Human SW1222 colorectal cancer cell proteome under hypoxia and acidosis, alone and combined (1 to 91 of 1103)

SW1222 human colorectal cancer cells were cultured in normal oxygen or in hypoxia, each in medium at pH 7.4 or at an acidic pH 6.4, and whole-cell proteomes were compared. Low oxygen stabilizes the transcription factor HIF-1α, which switches on genes for glycolysis, pH regulation and angiogenesis, such as carbonic anhydrase 9. In this study, however, acidity made the hypoxic stabilization of HIF-1α transient by activating its lysosomal degradation. Acidic conditions resemble poorly perfused tumour regions, where acid from fermentation builds up.

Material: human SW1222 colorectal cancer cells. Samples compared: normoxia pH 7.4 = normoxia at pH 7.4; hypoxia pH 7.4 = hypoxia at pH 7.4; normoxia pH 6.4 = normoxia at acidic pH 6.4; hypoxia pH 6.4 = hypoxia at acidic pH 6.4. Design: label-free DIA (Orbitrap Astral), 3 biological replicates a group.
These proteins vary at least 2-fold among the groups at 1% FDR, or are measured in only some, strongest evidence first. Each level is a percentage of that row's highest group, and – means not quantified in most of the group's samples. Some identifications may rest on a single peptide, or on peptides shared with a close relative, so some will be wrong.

NDRG1 (Protein NDRG1) — normoxia pH 7.4 = 4, hypoxia pH 7.4 = 48, normoxia pH 6.4 = 5, hypoxia pH 6.4 = 100
FTH1 (Ferritin heavy chain) — normoxia pH 7.4 = 6, hypoxia pH 7.4 = 10, normoxia pH 6.4 = 9, hypoxia pH 6.4 = 100
CA9 (Carbonic anhydrase 9) — normoxia pH 7.4 = 3, hypoxia pH 7.4 = 100, normoxia pH 6.4 = 7, hypoxia pH 6.4 = 49
ENO2 (Gamma-enolase) — normoxia pH 7.4 = 5, hypoxia pH 7.4 = 28, normoxia pH 6.4 = 8, hypoxia pH 6.4 = 100
PTPRO (Receptor-type tyrosine-protein phosphatase O) — normoxia pH 7.4 = 100, hypoxia pH 7.4 = 48, normoxia pH 6.4 = 79, hypoxia pH 6.4 = 3
PLOD2 (Procollagen-lysine,2-oxoglutarate 5-dioxygenase 2) — normoxia pH 7.4 = 11, hypoxia pH 7.4 = 100, normoxia pH 6.4 = 14, hypoxia pH 6.4 = 97
GPRC5A (Retinoic acid-induced protein 3) — normoxia pH 7.4 = 6, hypoxia pH 7.4 = 27, normoxia pH 6.4 = 11, hypoxia pH 6.4 = 100
CA2 (Carbonic anhydrase 2) — normoxia pH 7.4 = 4, hypoxia pH 7.4 = 49, normoxia pH 6.4 = 9, hypoxia pH 6.4 = 100
SLC16A3 (Monocarboxylate transporter 4) — normoxia pH 7.4 = 4, hypoxia pH 7.4 = 85, normoxia pH 6.4 = 7, hypoxia pH 6.4 = 100
CYP4F3 (Cytochrome P450 4F3) — normoxia pH 7.4 = 5, hypoxia pH 7.4 = 15, normoxia pH 6.4 = 13, hypoxia pH 6.4 = 100
FTL (Ferritin light chain) — normoxia pH 7.4 = 7, hypoxia pH 7.4 = 5, normoxia pH 6.4 = 10, hypoxia pH 6.4 = 100
ST3GAL4 (CMP-N-acetylneuraminate-beta-galactosamide-alpha-2,3-sialyltransferase 4) — normoxia pH 7.4 = 5, hypoxia pH 7.4 = 15, normoxia pH 6.4 = 9, hypoxia pH 6.4 = 100
CDCA7 (Cell division cycle-associated protein 7) — normoxia pH 7.4 = 100, hypoxia pH 7.4 = 36, normoxia pH 6.4 = 38, hypoxia pH 6.4 = 4
DDIT4 (DNA damage-inducible transcript 4 protein) — normoxia pH 7.4 = 9, hypoxia pH 7.4 = 100, normoxia pH 6.4 = 9, hypoxia pH 6.4 = 64
PLAU (Urokinase-type plasminogen activator) — normoxia pH 7.4 = 6, hypoxia pH 7.4 = 7, normoxia pH 6.4 = 26, hypoxia pH 6.4 = 100
CRABP2 (Cellular retinoic acid-binding protein 2) — normoxia pH 7.4 = 8, hypoxia pH 7.4 = 37, normoxia pH 6.4 = 14, hypoxia pH 6.4 = 100
HLA-B (HLA class I histocompatibility antigen, B alpha chain) — normoxia pH 7.4 = 5, hypoxia pH 7.4 = 18, normoxia pH 6.4 = 17, hypoxia pH 6.4 = 100
PCK1 (Phosphoenolpyruvate carboxykinase, cytosolic [GTP]) — normoxia pH 7.4 = 9, hypoxia pH 7.4 = 23, normoxia pH 6.4 = 37, hypoxia pH 6.4 = 100
SKP2 (S-phase kinase-associated protein 2) — normoxia pH 7.4 = 100, hypoxia pH 7.4 = 76, normoxia pH 6.4 = 70, hypoxia pH 6.4 = 12
DUSP22 (Dual specificity protein phosphatase 22) — normoxia pH 7.4 = 100, hypoxia pH 7.4 = 75, normoxia pH 6.4 = 58, hypoxia pH 6.4 = 9
SLC4A2 (Anion exchange protein 2) — normoxia pH 7.4 = 100, hypoxia pH 7.4 = 51, normoxia pH 6.4 = 76, hypoxia pH 6.4 = 10
CALB2 (Calretinin) — normoxia pH 7.4 = 9, hypoxia pH 7.4 = 35, normoxia pH 6.4 = 52, hypoxia pH 6.4 = 100
HIF1A (Hypoxia-inducible factor 1-alpha) — normoxia pH 7.4 = 18, hypoxia pH 7.4 = 100, normoxia pH 6.4 = 10, hypoxia pH 6.4 = 44
GMNN (Geminin) — normoxia pH 7.4 = 57, hypoxia pH 7.4 = 52, normoxia pH 6.4 = 100, hypoxia pH 6.4 = 10
CKB (Creatine kinase B-type) — normoxia pH 7.4 = 10, hypoxia pH 7.4 = 100, normoxia pH 6.4 = 9, hypoxia pH 6.4 = 73
ISG20 (Interferon-stimulated gene 20 kDa protein) — normoxia pH 7.4 = 14, hypoxia pH 7.4 = 37, normoxia pH 6.4 = 12, hypoxia pH 6.4 = 100
HELLS (Lymphoid-specific helicase) — normoxia pH 7.4 = 100, hypoxia pH 7.4 = 83, normoxia pH 6.4 = 72, hypoxia pH 6.4 = 14
HUNK (Hormonally up-regulated neu tumor-associated kinase) — normoxia pH 7.4 = 100, hypoxia pH 7.4 = 49, normoxia pH 6.4 = 70, hypoxia pH 6.4 = 10
MYZAP (Myocardial zonula adherens protein) — normoxia pH 7.4 = 10, hypoxia pH 7.4 = 14, normoxia pH 6.4 = 15, hypoxia pH 6.4 = 100
KDM3A (Lysine-specific demethylase 3A) — normoxia pH 7.4 = 18, hypoxia pH 7.4 = 56, normoxia pH 6.4 = 16, hypoxia pH 6.4 = 100
ITGA5 (Integrin alpha-5) — normoxia pH 7.4 = 16, hypoxia pH 7.4 = 53, normoxia pH 6.4 = 20, hypoxia pH 6.4 = 100
PRSS8 (Prostasin) — normoxia pH 7.4 = 15, hypoxia pH 7.4 = 30, normoxia pH 6.4 = 19, hypoxia pH 6.4 = 100
P4HA2 (Prolyl 4-hydroxylase subunit alpha-2) — normoxia pH 7.4 = 20, hypoxia pH 7.4 = 80, normoxia pH 6.4 = 22, hypoxia pH 6.4 = 100
RAD51AP1 (RAD51-associated protein 1) — normoxia pH 7.4 = 100, hypoxia pH 7.4 = 52, normoxia pH 6.4 = 97, hypoxia pH 6.4 = 10
SCEL (Sciellin) — normoxia pH 7.4 = 11, hypoxia pH 7.4 = 24, normoxia pH 6.4 = 32, hypoxia pH 6.4 = 100
PRKAR1B (cAMP-dependent protein kinase type I-beta regulatory subunit) — normoxia pH 7.4 = 100, hypoxia pH 7.4 = 39, normoxia pH 6.4 = 66, hypoxia pH 6.4 = 10
PDK1 ([Pyruvate dehydrogenase (acetyl-transferring)] kinase isozyme 1, mitochondrial) — normoxia pH 7.4 = 16, hypoxia pH 7.4 = 100, normoxia pH 6.4 = 17, hypoxia pH 6.4 = 41
NFXL1 (NF-X1-type zinc finger protein NFXL1) — normoxia pH 7.4 = 100, hypoxia pH 7.4 = 57, normoxia pH 6.4 = 51, hypoxia pH 6.4 = 6
LRR1 (Leucine-rich repeat protein 1) — normoxia pH 7.4 = 100, hypoxia pH 7.4 = 67, normoxia pH 6.4 = 62, hypoxia pH 6.4 = 11
AEBP2 (Zinc finger protein AEBP2) — normoxia pH 7.4 = 100, hypoxia pH 7.4 = 46, normoxia pH 6.4 = 56, hypoxia pH 6.4 = 12
CHEK1 (Serine/threonine-protein kinase Chk1) — normoxia pH 7.4 = 100, hypoxia pH 7.4 = 61, normoxia pH 6.4 = 74, hypoxia pH 6.4 = 16
ARG2 (Arginase-2, mitochondrial) — normoxia pH 7.4 = 37, hypoxia pH 7.4 = 91, normoxia pH 6.4 = 13, hypoxia pH 6.4 = 100
CYP2S1 (Cytochrome P450 2S1) — normoxia pH 7.4 = 14, hypoxia pH 7.4 = 39, normoxia pH 6.4 = 18, hypoxia pH 6.4 = 100
UBE2S (Ubiquitin-conjugating enzyme E2 S) — normoxia pH 7.4 = 100, hypoxia pH 7.4 = 58, normoxia pH 6.4 = 70, hypoxia pH 6.4 = 19
TACSTD2 (Tumor-associated calcium signal transducer 2) — normoxia pH 7.4 = 10, hypoxia pH 7.4 = 15, normoxia pH 6.4 = 13, hypoxia pH 6.4 = 100
FAR2 (Fatty acyl-CoA reductase 2) — normoxia pH 7.4 = 71, hypoxia pH 7.4 = 100, normoxia pH 6.4 = 43, hypoxia pH 6.4 = 9
REN (Renin) — normoxia pH 7.4 = –, hypoxia pH 7.4 = 9, normoxia pH 6.4 = 9, hypoxia pH 6.4 = 100
AK4 (Adenylate kinase 4, mitochondrial) — normoxia pH 7.4 = 19, hypoxia pH 7.4 = 100, normoxia pH 6.4 = 24, hypoxia pH 6.4 = 73
EXO1 (Exonuclease 1) — normoxia pH 7.4 = 100, hypoxia pH 7.4 = 43, normoxia pH 6.4 = 76, hypoxia pH 6.4 = 10
CUEDC2 (CUE domain-containing protein 2) — normoxia pH 7.4 = 75, hypoxia pH 7.4 = 75, normoxia pH 6.4 = 100, hypoxia pH 6.4 = 18
CYP4F11 (Cytochrome P450 4F11) — normoxia pH 7.4 = 11, hypoxia pH 7.4 = 24, normoxia pH 6.4 = 21, hypoxia pH 6.4 = 100
KPNA2 (Importin subunit alpha-1) — normoxia pH 7.4 = 100, hypoxia pH 7.4 = 55, normoxia pH 6.4 = 64, hypoxia pH 6.4 = 21
QSOX1 (Sulfhydryl oxidase 1) — normoxia pH 7.4 = 21, hypoxia pH 7.4 = 58, normoxia pH 6.4 = 21, hypoxia pH 6.4 = 100
RBM3 (RNA-binding protein 3) — normoxia pH 7.4 = 100, hypoxia pH 7.4 = 26, normoxia pH 6.4 = 36, hypoxia pH 6.4 = 6
AKR1C2 (Aldo-keto reductase family 1 member C2) — normoxia pH 7.4 = 27, hypoxia pH 7.4 = 20, normoxia pH 6.4 = 100, hypoxia pH 6.4 = 90
LAMC2 (Laminin subunit gamma-2) — normoxia pH 7.4 = 15, hypoxia pH 7.4 = 14, normoxia pH 6.4 = 19, hypoxia pH 6.4 = 100
TMEM45B (Transmembrane protein 45B) — normoxia pH 7.4 = 14, hypoxia pH 7.4 = 48, normoxia pH 6.4 = 25, hypoxia pH 6.4 = 100
F3 (Tissue factor) — normoxia pH 7.4 = 14, hypoxia pH 7.4 = 27, normoxia pH 6.4 = 30, hypoxia pH 6.4 = 100
PFKFB4 (6-phosphofructo-2-kinase/fructose-2,6-bisphosphatase 4) — normoxia pH 7.4 = 18, hypoxia pH 7.4 = 100, normoxia pH 6.4 = 21, hypoxia pH 6.4 = 64
AKR1B10 (Aldo-keto reductase family 1 member B10) — normoxia pH 7.4 = 20, hypoxia pH 7.4 = 30, normoxia pH 6.4 = 76, hypoxia pH 6.4 = 100
SLC2A1 (Solute carrier family 2, facilitated glucose transporter member 1) — normoxia pH 7.4 = 20, hypoxia pH 7.4 = 55, normoxia pH 6.4 = 15, hypoxia pH 6.4 = 100
UCK2 (Uridine-cytidine kinase 2) — normoxia pH 7.4 = 100, hypoxia pH 7.4 = 44, normoxia pH 6.4 = 72, hypoxia pH 6.4 = 18
FAM114A1 (Protein NOXP20) — normoxia pH 7.4 = 16, hypoxia pH 7.4 = 24, normoxia pH 6.4 = 34, hypoxia pH 6.4 = 100
MIS18A (Protein Mis18-alpha) — normoxia pH 7.4 = 100, hypoxia pH 7.4 = 74, normoxia pH 6.4 = 69, hypoxia pH 6.4 = 16
SERPINA10 (Protein Z-dependent protease inhibitor) — normoxia pH 7.4 = 11, hypoxia pH 7.4 = 26, normoxia pH 6.4 = 87, hypoxia pH 6.4 = 100
TYMS (Thymidylate synthase) — normoxia pH 7.4 = 100, hypoxia pH 7.4 = 56, normoxia pH 6.4 = 93, hypoxia pH 6.4 = 21
CAVIN1 (Caveolae-associated protein 1) — normoxia pH 7.4 = 17, hypoxia pH 7.4 = 38, normoxia pH 6.4 = 43, hypoxia pH 6.4 = 100
DNA2 (DNA replication ATP-dependent helicase/nuclease DNA2) — normoxia pH 7.4 = 100, hypoxia pH 7.4 = 83, normoxia pH 6.4 = 76, hypoxia pH 6.4 = 14
FOXM1 (Forkhead box protein M1) — normoxia pH 7.4 = 93, hypoxia pH 7.4 = 64, normoxia pH 6.4 = 100, hypoxia pH 6.4 = 15
SEMA4B (Semaphorin-4B) — normoxia pH 7.4 = 21, hypoxia pH 7.4 = 52, normoxia pH 6.4 = 30, hypoxia pH 6.4 = 100
UBE2T (Ubiquitin-conjugating enzyme E2 T) — normoxia pH 7.4 = 92, hypoxia pH 7.4 = 89, normoxia pH 6.4 = 100, hypoxia pH 6.4 = 18
TNS4 (Tensin-4) — normoxia pH 7.4 = 100, hypoxia pH 7.4 = 84, normoxia pH 6.4 = 94, hypoxia pH 6.4 = 19
ITGB6 (Integrin beta-6) — normoxia pH 7.4 = 22, hypoxia pH 7.4 = 52, normoxia pH 6.4 = 28, hypoxia pH 6.4 = 100
SAPCD2 (Suppressor APC domain-containing protein 2) — normoxia pH 7.4 = 100, hypoxia pH 7.4 = 69, normoxia pH 6.4 = 70, hypoxia pH 6.4 = 19
SDCBP2 (Syntenin-2) — normoxia pH 7.4 = 12, hypoxia pH 7.4 = 22, normoxia pH 6.4 = 22, hypoxia pH 6.4 = 100
HID1 (Protein HID1) — normoxia pH 7.4 = 17, hypoxia pH 7.4 = 51, normoxia pH 6.4 = 42, hypoxia pH 6.4 = 100
CD320 (CD320 antigen) — normoxia pH 7.4 = 100, hypoxia pH 7.4 = 52, normoxia pH 6.4 = 23, hypoxia pH 6.4 = 9
CAPS (Calcyphosin) — normoxia pH 7.4 = 15, hypoxia pH 7.4 = 53, normoxia pH 6.4 = 44, hypoxia pH 6.4 = 100
POFUT2 (GDP-fucose protein O-fucosyltransferase 2) — normoxia pH 7.4 = 20, hypoxia pH 7.4 = 25, normoxia pH 6.4 = 27, hypoxia pH 6.4 = 100
ALDH3A1 (Aldehyde dehydrogenase, dimeric NADP-preferring) — normoxia pH 7.4 = 18, hypoxia pH 7.4 = 34, normoxia pH 6.4 = 37, hypoxia pH 6.4 = 100
NUFIP1 (FMR1-interacting protein NUFIP1) — normoxia pH 7.4 = 100, hypoxia pH 7.4 = 32, normoxia pH 6.4 = 48, hypoxia pH 6.4 = 11
P4HA1 (Prolyl 4-hydroxylase subunit alpha-1) — normoxia pH 7.4 = 23, hypoxia pH 7.4 = 97, normoxia pH 6.4 = 31, hypoxia pH 6.4 = 100
KLK6 (Kallikrein-6) — normoxia pH 7.4 = 14, hypoxia pH 7.4 = 25, normoxia pH 6.4 = 28, hypoxia pH 6.4 = 100
CDC20 (Cell division cycle protein 20 homolog) — normoxia pH 7.4 = 100, hypoxia pH 7.4 = 52, normoxia pH 6.4 = 66, hypoxia pH 6.4 = 22
CYP3A5 (Cytochrome P450 3A5) — normoxia pH 7.4 = 17, hypoxia pH 7.4 = 34, normoxia pH 6.4 = 28, hypoxia pH 6.4 = 100
KDM5B (Lysine-specific demethylase 5B) — normoxia pH 7.4 = 22, hypoxia pH 7.4 = 100, normoxia pH 6.4 = 20, hypoxia pH 6.4 = 88
ACTB (Actin, cytoplasmic 1) — normoxia pH 7.4 = 100, hypoxia pH 7.4 = 33, normoxia pH 6.4 = 46, hypoxia pH 6.4 = 8
MELK (Maternal embryonic leucine zipper kinase) — normoxia pH 7.4 = 100, hypoxia pH 7.4 = 70, normoxia pH 6.4 = 86, hypoxia pH 6.4 = 22
EFNB1 (Ephrin-B1) — normoxia pH 7.4 = 24, hypoxia pH 7.4 = 30, normoxia pH 6.4 = 28, hypoxia pH 6.4 = 100
INSIG2 (Insulin-induced gene 2 protein) — normoxia pH 7.4 = –, hypoxia pH 7.4 = 32, normoxia pH 6.4 = 10, hypoxia pH 6.4 = 100
FLNC (Filamin-C) — normoxia pH 7.4 = 17, hypoxia pH 7.4 = 22, normoxia pH 6.4 = 38, hypoxia pH 6.4 = 100

Classic hypoxia-responsive proteins such as CA9, NDRG1, PLOD2, DDIT4, ENO2 and the lactate exporter SLC16A3 are low in normoxia and rise in both hypoxic groups. HIF1A itself is highest in hypoxia at pH 7.4 and markedly lower when hypoxia is combined with acidity, and CA9 and DDIT4 follow the same pattern. Ferritin heavy and light chains peak only in acidic hypoxia, while proliferation-linked proteins such as CDCA7, SKP2, HELLS and geminin are lowest there.